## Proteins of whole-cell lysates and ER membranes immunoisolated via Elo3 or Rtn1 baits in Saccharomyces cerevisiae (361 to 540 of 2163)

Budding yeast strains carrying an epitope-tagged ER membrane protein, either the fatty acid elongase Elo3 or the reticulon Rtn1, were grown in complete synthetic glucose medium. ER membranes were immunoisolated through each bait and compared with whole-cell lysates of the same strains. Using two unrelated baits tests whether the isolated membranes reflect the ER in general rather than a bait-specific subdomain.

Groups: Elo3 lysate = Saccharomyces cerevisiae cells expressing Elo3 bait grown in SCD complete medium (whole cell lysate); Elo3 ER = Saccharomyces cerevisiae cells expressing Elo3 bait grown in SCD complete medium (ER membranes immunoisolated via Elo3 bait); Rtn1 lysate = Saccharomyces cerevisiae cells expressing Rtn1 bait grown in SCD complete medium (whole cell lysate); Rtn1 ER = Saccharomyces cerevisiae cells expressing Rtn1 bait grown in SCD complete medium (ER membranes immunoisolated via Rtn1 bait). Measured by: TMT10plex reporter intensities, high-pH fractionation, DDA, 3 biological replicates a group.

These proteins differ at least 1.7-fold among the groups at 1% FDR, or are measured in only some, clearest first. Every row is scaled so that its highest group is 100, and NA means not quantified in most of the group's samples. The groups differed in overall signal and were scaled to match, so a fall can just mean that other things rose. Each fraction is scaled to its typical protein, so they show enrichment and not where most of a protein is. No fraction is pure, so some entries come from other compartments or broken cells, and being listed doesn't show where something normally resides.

• PHO90 [P39535] | Elo3 lysate = 7, Elo3 ER = 100, Rtn1 lysate = 8, Rtn1 ER = 90
• OST2 [P46964] | Elo3 lysate = 6, Elo3 ER = 100, Rtn1 lysate = 6, Rtn1 ER = 73
• TRE2 [Q08693] | Elo3 lysate = 7, Elo3 ER = 100, Rtn1 lysate = 7, Rtn1 ER = 98
• COT1 [P32798] | Elo3 lysate = 6, Elo3 ER = 100, Rtn1 lysate = 6, Rtn1 ER = 83
• DSL1 [P53847] | Elo3 lysate = 7, Elo3 ER = 93, Rtn1 lysate = 6, Rtn1 ER = 100
• KRE6 [P32486] | Elo3 lysate = 7, Elo3 ER = 100, Rtn1 lysate = 7, Rtn1 ER = 94
• TNA1 [P53322] | Elo3 lysate = 6, Elo3 ER = 100, Rtn1 lysate = 7, Rtn1 ER = 87
• NCR1 [Q12200] | Elo3 lysate = 6, Elo3 ER = 100, Rtn1 lysate = 7, Rtn1 ER = 83
• YPR098C [Q06089] | Elo3 lysate = 7, Elo3 ER = 100, Rtn1 lysate = 7, Rtn1 ER = 92
• PGK1 [P00560] | Elo3 lysate = 100, Elo3 ER = 10, Rtn1 lysate = 90, Rtn1 ER = 8
• TMN3 [P40071] | Elo3 lysate = 7, Elo3 ER = 100, Rtn1 lysate = 7, Rtn1 ER = 88
• EFB1 [P32471] | Elo3 lysate = 100, Elo3 ER = 3, Rtn1 lysate = 99, Rtn1 ER = 5
• SBP1 [P10080] | Elo3 lysate = 100, Elo3 ER = 5, Rtn1 lysate = 89, Rtn1 ER = 10
• BRL1 [P38770] | Elo3 lysate = 8, Elo3 ER = 100, Rtn1 lysate = 7, Rtn1 ER = 89
• MTC4 [P38335] | Elo3 lysate = 7, Elo3 ER = 95, Rtn1 lysate = 7, Rtn1 ER = 100
• ADP1 [P25371] | Elo3 lysate = 6, Elo3 ER = 100, Rtn1 lysate = 6, Rtn1 ER = 83
• IRC22 [P40006] | Elo3 lysate = 7, Elo3 ER = 99, Rtn1 lysate = 6, Rtn1 ER = 100
• GLC8 [P41818] | Elo3 lysate = 100, Elo3 ER = 8, Rtn1 lysate = 85, Rtn1 ER = 5
• AIM6 [Q07716] | Elo3 lysate = 7, Elo3 ER = 100, Rtn1 lysate = 7, Rtn1 ER = 90
• ECM7 [Q06200] | Elo3 lysate = 7, Elo3 ER = 100, Rtn1 lysate = 7, Rtn1 ER = 98
• BNA6 [P43619] | Elo3 lysate = 100, Elo3 ER = 8, Rtn1 lysate = 99, Rtn1 ER = 11
• KTR1 [P27810] | Elo3 lysate = 7, Elo3 ER = 100, Rtn1 lysate = 6, Rtn1 ER = 91
• YBT1 [P32386] | Elo3 lysate = 6, Elo3 ER = 100, Rtn1 lysate = 6, Rtn1 ER = 80
• RMD1 [Q03441] | Elo3 lysate = 7, Elo3 ER = 100, Rtn1 lysate = 8, Rtn1 ER = 87
• LOA1 [Q06508] | Elo3 lysate = 7, Elo3 ER = 100, Rtn1 lysate = 7, Rtn1 ER = 95
• AHP1 [P38013] | Elo3 lysate = 100, Elo3 ER = 6, Rtn1 lysate = 66, Rtn1 ER = 5
• VOA1 [P53262] | Elo3 lysate = 5, Elo3 ER = 100, Rtn1 lysate = 5, Rtn1 ER = 91
• EMP70 [P32802] | Elo3 lysate = 6, Elo3 ER = 100, Rtn1 lysate = 6, Rtn1 ER = 95
• PER1 [P25625] | Elo3 lysate = 6, Elo3 ER = 100, Rtn1 lysate = 6, Rtn1 ER = 83
• ATH1 [P48016] | Elo3 lysate = 8, Elo3 ER = 100, Rtn1 lysate = 8, Rtn1 ER = 86
• ERP4 [Q12450] | Elo3 lysate = 6, Elo3 ER = 100, Rtn1 lysate = 6, Rtn1 ER = 95
• PHO87 [P25360] | Elo3 lysate = 7, Elo3 ER = 100, Rtn1 lysate = 7, Rtn1 ER = 96
• MGA2 [P40578] | Elo3 lysate = 8, Elo3 ER = 97, Rtn1 lysate = 8, Rtn1 ER = 100
• TLG2 [Q08144] | Elo3 lysate = 6, Elo3 ER = 97, Rtn1 lysate = 6, Rtn1 ER = 100
• MNN4 [P36044] | Elo3 lysate = 6, Elo3 ER = 100, Rtn1 lysate = 6, Rtn1 ER = 83
• ERG29 [P40207] | Elo3 lysate = 4, Elo3 ER = 100, Rtn1 lysate = 4, Rtn1 ER = 67
• POM34 [Q12445] | Elo3 lysate = 8, Elo3 ER = 100, Rtn1 lysate = 8, Rtn1 ER = 78
• STE24 [P47154] | Elo3 lysate = 7, Elo3 ER = 100, Rtn1 lysate = 6, Rtn1 ER = 86
• TMS1 [Q12116] | Elo3 lysate = 5, Elo3 ER = 100, Rtn1 lysate = 6, Rtn1 ER = 90
• ZRG17 [P53735] | Elo3 lysate = 7, Elo3 ER = 94, Rtn1 lysate = 8, Rtn1 ER = 100
• NHA1 [Q99271] | Elo3 lysate = 8, Elo3 ER = 94, Rtn1 lysate = 8, Rtn1 ER = 100
• SFT1 [P43682] | Elo3 lysate = 5, Elo3 ER = 99, Rtn1 lysate = 5, Rtn1 ER = 100
• STV1 [P37296] | Elo3 lysate = 8, Elo3 ER = 100, Rtn1 lysate = 7, Rtn1 ER = 90
• MNS1 [P32906] | Elo3 lysate = 7, Elo3 ER = 100, Rtn1 lysate = 6, Rtn1 ER = 85
• GOS1 [P38736] | Elo3 lysate = 7, Elo3 ER = 100, Rtn1 lysate = 7, Rtn1 ER = 92
• VPH1 [P32563] | Elo3 lysate = 7, Elo3 ER = 100, Rtn1 lysate = 6, Rtn1 ER = 75
• ANP1 [P32629] | Elo3 lysate = 7, Elo3 ER = 100, Rtn1 lysate = 7, Rtn1 ER = 100
• PFA5 [Q03289] | Elo3 lysate = 6, Elo3 ER = 100, Rtn1 lysate = 5, Rtn1 ER = 80
• YPK9 [Q12697] | Elo3 lysate = 7, Elo3 ER = 100, Rtn1 lysate = 7, Rtn1 ER = 82
• EPS1 [P40557] | Elo3 lysate = 7, Elo3 ER = 100, Rtn1 lysate = 8, Rtn1 ER = 94
• NOP16 [P40007] | Elo3 lysate = 100, Elo3 ER = 5, Rtn1 lysate = 99, Rtn1 ER = 5
• ASC1 [P38011] | Elo3 lysate = 100, Elo3 ER = 8, Rtn1 lysate = 86, Rtn1 ER = 11
• SLN1 [P39928] | Elo3 lysate = 6, Elo3 ER = 100, Rtn1 lysate = 7, Rtn1 ER = 95
• PMR1 [P13586] | Elo3 lysate = 8, Elo3 ER = 100, Rtn1 lysate = 7, Rtn1 ER = 96
• AGP2 [P38090] | Elo3 lysate = 7, Elo3 ER = 100, Rtn1 lysate = 8, Rtn1 ER = 95
• EGD1 [Q02642] | Elo3 lysate = 100, Elo3 ER = 3, Rtn1 lysate = 80, Rtn1 ER = 3
• COA6 [Q3E846] | Elo3 lysate = 100, Elo3 ER = 4, Rtn1 lysate = 91, Rtn1 ER = 6
• PEX13 [P80667] | Elo3 lysate = 6, Elo3 ER = 85, Rtn1 lysate = 6, Rtn1 ER = 100
• GEF1 [P37020] | Elo3 lysate = 8, Elo3 ER = 100, Rtn1 lysate = 8, Rtn1 ER = 90
• PRO2 [P54885] | Elo3 lysate = 100, Elo3 ER = 4, Rtn1 lysate = 96, Rtn1 ER = 8
• HXT7 [P39004] | Elo3 lysate = 6, Elo3 ER = 98, Rtn1 lysate = 5, Rtn1 ER = 100
• TPM1 [P17536] | Elo3 lysate = 100, Elo3 ER = 5, Rtn1 lysate = 95, Rtn1 ER = 5
• ERG2 [P32352] | Elo3 lysate = 8, Elo3 ER = 100, Rtn1 lysate = 7, Rtn1 ER = 79
• YPR063C [Q12160] | Elo3 lysate = 7, Elo3 ER = 100, Rtn1 lysate = 8, Rtn1 ER = 83
• MDM1 [Q01846] | Elo3 lysate = 7, Elo3 ER = 94, Rtn1 lysate = 8, Rtn1 ER = 100
• SHO1 [P40073] | Elo3 lysate = 7, Elo3 ER = 100, Rtn1 lysate = 8, Rtn1 ER = 95
• ERG9 [P29704] | Elo3 lysate = 6, Elo3 ER = 100, Rtn1 lysate = 6, Rtn1 ER = 92
• AKR1 [P39010] | Elo3 lysate = 7, Elo3 ER = 98, Rtn1 lysate = 7, Rtn1 ER = 100
• NEO1 [P40527] | Elo3 lysate = 7, Elo3 ER = 100, Rtn1 lysate = 7, Rtn1 ER = 90
• RPC53 [P25441] | Elo3 lysate = 97, Elo3 ER = 4, Rtn1 lysate = 100, Rtn1 ER = 4
• TRK1 [P12685] | Elo3 lysate = 8, Elo3 ER = 99, Rtn1 lysate = 8, Rtn1 ER = 100
• CPR6 [P53691] | Elo3 lysate = 100, Elo3 ER = 6, Rtn1 lysate = 99, Rtn1 ER = 10
• GRX7 [P38068] | Elo3 lysate = 6, Elo3 ER = 97, Rtn1 lysate = 6, Rtn1 ER = 100
• CCH1 [P50077] | Elo3 lysate = 8, Elo3 ER = 100, Rtn1 lysate = 8, Rtn1 ER = 97
• PEX2 [P32800] | Elo3 lysate = 8, Elo3 ER = 96, Rtn1 lysate = 8, Rtn1 ER = 100
• DDR48 [P18899] | Elo3 lysate = 100, Elo3 ER = 5, Rtn1 lysate = 88, Rtn1 ER = 9
• RPL15A [P05748] | Elo3 lysate = 9, Elo3 ER = 82, Rtn1 lysate = 9, Rtn1 ER = 100
• RTC3 [P38804] | Elo3 lysate = 100, Elo3 ER = 15, Rtn1 lysate = 83, Rtn1 ER = 3
• GMC1 [Q04399] | Elo3 lysate = 8, Elo3 ER = 100, Rtn1 lysate = 8, Rtn1 ER = 90
• MVD1 [P32377] | Elo3 lysate = 100, Elo3 ER = 5, Rtn1 lysate = 100, Rtn1 ER = 8
• RNQ1 [P25367] | Elo3 lysate = 7, Elo3 ER = 76, Rtn1 lysate = 8, Rtn1 ER = 100
• PHO84 [P25297] | Elo3 lysate = 7, Elo3 ER = 98, Rtn1 lysate = 9, Rtn1 ER = 100
• YBR126W-A [Q8TGU7] | Elo3 lysate = 5, Elo3 ER = 100, Rtn1 lysate = 4, Rtn1 ER = 58
• STE13 [P33894] | Elo3 lysate = 8, Elo3 ER = 100, Rtn1 lysate = 8, Rtn1 ER = 91
• MNL2 [Q12205] | Elo3 lysate = 8, Elo3 ER = 100, Rtn1 lysate = 8, Rtn1 ER = 95
• PMC1 [P38929] | Elo3 lysate = 7, Elo3 ER = 100, Rtn1 lysate = 7, Rtn1 ER = 83
• COY1 [P34237] | Elo3 lysate = 7, Elo3 ER = 94, Rtn1 lysate = 7, Rtn1 ER = 100
• MAM3 [Q12296] | Elo3 lysate = 10, Elo3 ER = 100, Rtn1 lysate = 9, Rtn1 ER = 92
• BSD2 [P38356] | Elo3 lysate = 9, Elo3 ER = 100, Rtn1 lysate = 9, Rtn1 ER = 94
• RPS29A [P41057] | Elo3 lysate = 100, Elo3 ER = 5, Rtn1 lysate = 98, Rtn1 ER = 9
• GDA1 [P32621] | Elo3 lysate = 7, Elo3 ER = 100, Rtn1 lysate = 7, Rtn1 ER = 99
• DAP2 [P18962] | Elo3 lysate = 7, Elo3 ER = 100, Rtn1 lysate = 7, Rtn1 ER = 80
• ERG28 [P40030] | Elo3 lysate = 4, Elo3 ER = 100, Rtn1 lysate = 4, Rtn1 ER = 68
• CCC1 [P47818] | Elo3 lysate = 7, Elo3 ER = 100, Rtn1 lysate = 7, Rtn1 ER = 82
• SFT2 [P38166] | Elo3 lysate = 8, Elo3 ER = 100, Rtn1 lysate = 7, Rtn1 ER = 88
• YNL115C [P53925] | Elo3 lysate = 7, Elo3 ER = 100, Rtn1 lysate = 6, Rtn1 ER = 77
• NPP1 [P25353] | Elo3 lysate = 7, Elo3 ER = 100, Rtn1 lysate = 7, Rtn1 ER = 100
• MSL5 [Q12186] | Elo3 lysate = 8, Elo3 ER = 100, Rtn1 lysate = 8, Rtn1 ER = 94
• BNA5 [Q05979] | Elo3 lysate = 100, Elo3 ER = 7, Rtn1 lysate = 91, Rtn1 ER = 8
• FET5 [P43561] | Elo3 lysate = 7, Elo3 ER = 100, Rtn1 lysate = 7, Rtn1 ER = 79
• SCD6 [P45978] | Elo3 lysate = 100, Elo3 ER = 9, Rtn1 lysate = 95, Rtn1 ER = 17
• ATO3 [Q12359] | Elo3 lysate = 7, Elo3 ER = 100, Rtn1 lysate = 7, Rtn1 ER = 98
• VTC4 [P47075] | Elo3 lysate = 7, Elo3 ER = 100, Rtn1 lysate = 7, Rtn1 ER = 88
• ERG27 [Q12452] | Elo3 lysate = 8, Elo3 ER = 100, Rtn1 lysate = 8, Rtn1 ER = 99
• SMB1 [P40018] | Elo3 lysate = 100, Elo3 ER = 9, Rtn1 lysate = 94, Rtn1 ER = 9
• SOD1 [P00445] | Elo3 lysate = 100, Elo3 ER = 8, Rtn1 lysate = 90, Rtn1 ER = 7
• YGR026W [P53217] | Elo3 lysate = 6, Elo3 ER = 88, Rtn1 lysate = 6, Rtn1 ER = 100
• STE6 [P12866] | Elo3 lysate = 9, Elo3 ER = 100, Rtn1 lysate = 8, Rtn1 ER = 90
• YBL028C [P38202] | Elo3 lysate = 96, Elo3 ER = 8, Rtn1 lysate = 100, Rtn1 ER = 6
• STM1 [P39015] | Elo3 lysate = 100, Elo3 ER = 9, Rtn1 lysate = 91, Rtn1 ER = 7
• LPL1 [Q08448] | Elo3 lysate = 7, Elo3 ER = 91, Rtn1 lysate = 10, Rtn1 ER = 100
• ARG1 [P22768] | Elo3 lysate = 100, Elo3 ER = 8, Rtn1 lysate = 85, Rtn1 ER = 10
• ENB1 [Q08299] | Elo3 lysate = 7, Elo3 ER = 100, Rtn1 lysate = 7, Rtn1 ER = 94
• TIF3 [P34167] | Elo3 lysate = 100, Elo3 ER = 10, Rtn1 lysate = 96, Rtn1 ER = 11
• TVP38 [P36164] | Elo3 lysate = 9, Elo3 ER = 100, Rtn1 lysate = 9, Rtn1 ER = 96
• POL30 [P15873] | Elo3 lysate = 99, Elo3 ER = 8, Rtn1 lysate = 100, Rtn1 ER = 6
• SHM1 [P37292] | Elo3 lysate = 100, Elo3 ER = 9, Rtn1 lysate = 99, Rtn1 ER = 12
• YMR155W [Q03795] | Elo3 lysate = 9, Elo3 ER = 100, Rtn1 lysate = 9, Rtn1 ER = 94
• CHS1 [P08004] | Elo3 lysate = 8, Elo3 ER = 100, Rtn1 lysate = 8, Rtn1 ER = 95
• RPC37 [P36121] | Elo3 lysate = 100, Elo3 ER = 8, Rtn1 lysate = 91, Rtn1 ER = 10
• OPI1 [P21957] | Elo3 lysate = 10, Elo3 ER = 100, Rtn1 lysate = 10, Rtn1 ER = 81
• VMA10 [P48836] | Elo3 lysate = 100, Elo3 ER = 11, Rtn1 lysate = 82, Rtn1 ER = 7
• PNS1 [Q12412] | Elo3 lysate = 6, Elo3 ER = 100, Rtn1 lysate = 7, Rtn1 ER = 91
• UTR2 [P32623] | Elo3 lysate = 10, Elo3 ER = 100, Rtn1 lysate = 9, Rtn1 ER = 81
• YNL320W [P42840] | Elo3 lysate = 6, Elo3 ER = 100, Rtn1 lysate = 6, Rtn1 ER = 82
• VTC3 [Q02725] | Elo3 lysate = 7, Elo3 ER = 97, Rtn1 lysate = 9, Rtn1 ER = 100
• PEP1 [P32319] | Elo3 lysate = 8, Elo3 ER = 100, Rtn1 lysate = 8, Rtn1 ER = 99
• ATG27 [P46989] | Elo3 lysate = 8, Elo3 ER = 100, Rtn1 lysate = 8, Rtn1 ER = 93
• GNT1 [Q12096] | Elo3 lysate = 8, Elo3 ER = 100, Rtn1 lysate = 8, Rtn1 ER = 95
• YLR152C [P54072] | Elo3 lysate = 10, Elo3 ER = 100, Rtn1 lysate = 10, Rtn1 ER = 93
• RAX1 [Q08760] | Elo3 lysate = 8, Elo3 ER = 100, Rtn1 lysate = 8, Rtn1 ER = 88
• PET9 [P18239] | Elo3 lysate = 7, Elo3 ER = 100, Rtn1 lysate = 8, Rtn1 ER = 80
• RPL38 [P49167] | Elo3 lysate = 100, Elo3 ER = 6, Rtn1 lysate = 91, Rtn1 ER = 5
• AVT3 [P36062] | Elo3 lysate = 10, Elo3 ER = 98, Rtn1 lysate = 10, Rtn1 ER = 100
• KEX2 [P13134] | Elo3 lysate = 8, Elo3 ER = 95, Rtn1 lysate = 8, Rtn1 ER = 100
• OPT1 [P40897] | Elo3 lysate = 8, Elo3 ER = 100, Rtn1 lysate = 8, Rtn1 ER = 81
• ERG26 [P53199] | Elo3 lysate = 7, Elo3 ER = 100, Rtn1 lysate = 7, Rtn1 ER = 98
• ALA1 [P40825] | Elo3 lysate = 100, Elo3 ER = 10, Rtn1 lysate = 94, Rtn1 ER = 9
• FUN26 [P31381] | Elo3 lysate = 11, Elo3 ER = 100, Rtn1 lysate = 10, Rtn1 ER = 84
• STB2 [P46679] | Elo3 lysate = 8, Elo3 ER = 98, Rtn1 lysate = 8, Rtn1 ER = 100
• RPS0A [P32905] | Elo3 lysate = 100, Elo3 ER = 6, Rtn1 lysate = 87, Rtn1 ER = 10
• BUD9 [P53226] | Elo3 lysate = 5, Elo3 ER = 83, Rtn1 lysate = 6, Rtn1 ER = 100
• PEX14 [P53112] | Elo3 lysate = 8, Elo3 ER = 85, Rtn1 lysate = 7, Rtn1 ER = 100
• TMA19 [P35691] | Elo3 lysate = 100, Elo3 ER = 5, Rtn1 lysate = 91, Rtn1 ER = 7
• TPO1 [Q07824] | Elo3 lysate = 7, Elo3 ER = 100, Rtn1 lysate = 7, Rtn1 ER = 94
• VTI1 [Q04338] | Elo3 lysate = 8, Elo3 ER = 100, Rtn1 lysate = 7, Rtn1 ER = 90
• RSN1 [Q03516] | Elo3 lysate = 7, Elo3 ER = 100, Rtn1 lysate = 8, Rtn1 ER = 94
• LPP1 [Q04396] | Elo3 lysate = 10, Elo3 ER = 100, Rtn1 lysate = 9, Rtn1 ER = 95
• PEX27 [Q08580] | Elo3 lysate = 8, Elo3 ER = 82, Rtn1 lysate = 9, Rtn1 ER = 100
• RER2 [P35196] | Elo3 lysate = 9, Elo3 ER = 92, Rtn1 lysate = 9, Rtn1 ER = 100
• TPO5 [P36029] | Elo3 lysate = 9, Elo3 ER = 100, Rtn1 lysate = 9, Rtn1 ER = 95
• DSC2 [Q08232] | Elo3 lysate = 8, Elo3 ER = 100, Rtn1 lysate = 9, Rtn1 ER = 93
• FMP42 [Q04991] | Elo3 lysate = 8, Elo3 ER = 100, Rtn1 lysate = 8, Rtn1 ER = 82
• CUE4 [Q04201] | Elo3 lysate = 7, Elo3 ER = 100, Rtn1 lysate = 7, Rtn1 ER = 70
• PDR15 [Q04182] | Elo3 lysate = 7, Elo3 ER = 76, Rtn1 lysate = 8, Rtn1 ER = 100
• CYS3 [P31373] | Elo3 lysate = 100, Elo3 ER = 11, Rtn1 lysate = 90, Rtn1 ER = 12
• FAR3 [P46671] | Elo3 lysate = 10, Elo3 ER = 100, Rtn1 lysate = 6, Rtn1 ER = 87
• AKR2 [Q12013] | Elo3 lysate = 8, Elo3 ER = 100, Rtn1 lysate = 9, Rtn1 ER = 85
• TDH1 [P00360] | Elo3 lysate = 100, Elo3 ER = 8, Rtn1 lysate = 92, Rtn1 ER = 9
• ADK1 [P07170] | Elo3 lysate = 100, Elo3 ER = 10, Rtn1 lysate = 78, Rtn1 ER = 9
• SKN1 [P33336] | Elo3 lysate = 8, Elo3 ER = 95, Rtn1 lysate = 8, Rtn1 ER = 100
• VSB1 [P53273] | Elo3 lysate = 10, Elo3 ER = 100, Rtn1 lysate = 10, Rtn1 ER = 88
• RPP2B [P02400] | Elo3 lysate = 100, Elo3 ER = 3, Rtn1 lysate = 96, Rtn1 ER = 4
• MNT2 [P53059] | Elo3 lysate = 8, Elo3 ER = 100, Rtn1 lysate = 9, Rtn1 ER = 96
• NYV1 [Q12255] | Elo3 lysate = 7, Elo3 ER = 100, Rtn1 lysate = 8, Rtn1 ER = 73
• LSM4 [P40070] | Elo3 lysate = 96, Elo3 ER = 6, Rtn1 lysate = 100, Rtn1 ER = 5
• VBA4 [Q04602] | Elo3 lysate = 8, Elo3 ER = 100, Rtn1 lysate = 9, Rtn1 ER = 82
• RPL35A [P0CX84] | Elo3 lysate = 100, Elo3 ER = 9, Rtn1 lysate = 94, Rtn1 ER = 8
• KCH1 [P47114] | Elo3 lysate = 8, Elo3 ER = 76, Rtn1 lysate = 11, Rtn1 ER = 100
• TIM13 [P53299] | Elo3 lysate = 94, Elo3 ER = 9, Rtn1 lysate = 100, Rtn1 ER = 8
• YOR1 [P53049] | Elo3 lysate = 8, Elo3 ER = 100, Rtn1 lysate = 8, Rtn1 ER = 89
• GLN1 [P32288] | Elo3 lysate = 100, Elo3 ER = 9, Rtn1 lysate = 93, Rtn1 ER = 10
• VPS64 [Q03944] | Elo3 lysate = 10, Elo3 ER = 92, Rtn1 lysate = 10, Rtn1 ER = 100
• PSD1 [P39006] | Elo3 lysate = 10, Elo3 ER = 100, Rtn1 lysate = 10, Rtn1 ER = 100
• PEX25 [Q02969] | Elo3 lysate = 7, Elo3 ER = 97, Rtn1 lysate = 7, Rtn1 ER = 100
• QDR3 [P38227] | Elo3 lysate = 8, Elo3 ER = 100, Rtn1 lysate = 9, Rtn1 ER = 96
• PDC1 [P06169] | Elo3 lysate = 100, Elo3 ER = 10, Rtn1 lysate = 90, Rtn1 ER = 10
• HSP10 [P38910] | Elo3 lysate = 100, Elo3 ER = 11, Rtn1 lysate = 93, Rtn1 ER = 8
• MSC2 [Q03455] | Elo3 lysate = 9, Elo3 ER = 100, Rtn1 lysate = 7, Rtn1 ER = 98
• CSG2 [P35206] | Elo3 lysate = 9, Elo3 ER = 100, Rtn1 lysate = 10, Rtn1 ER = 89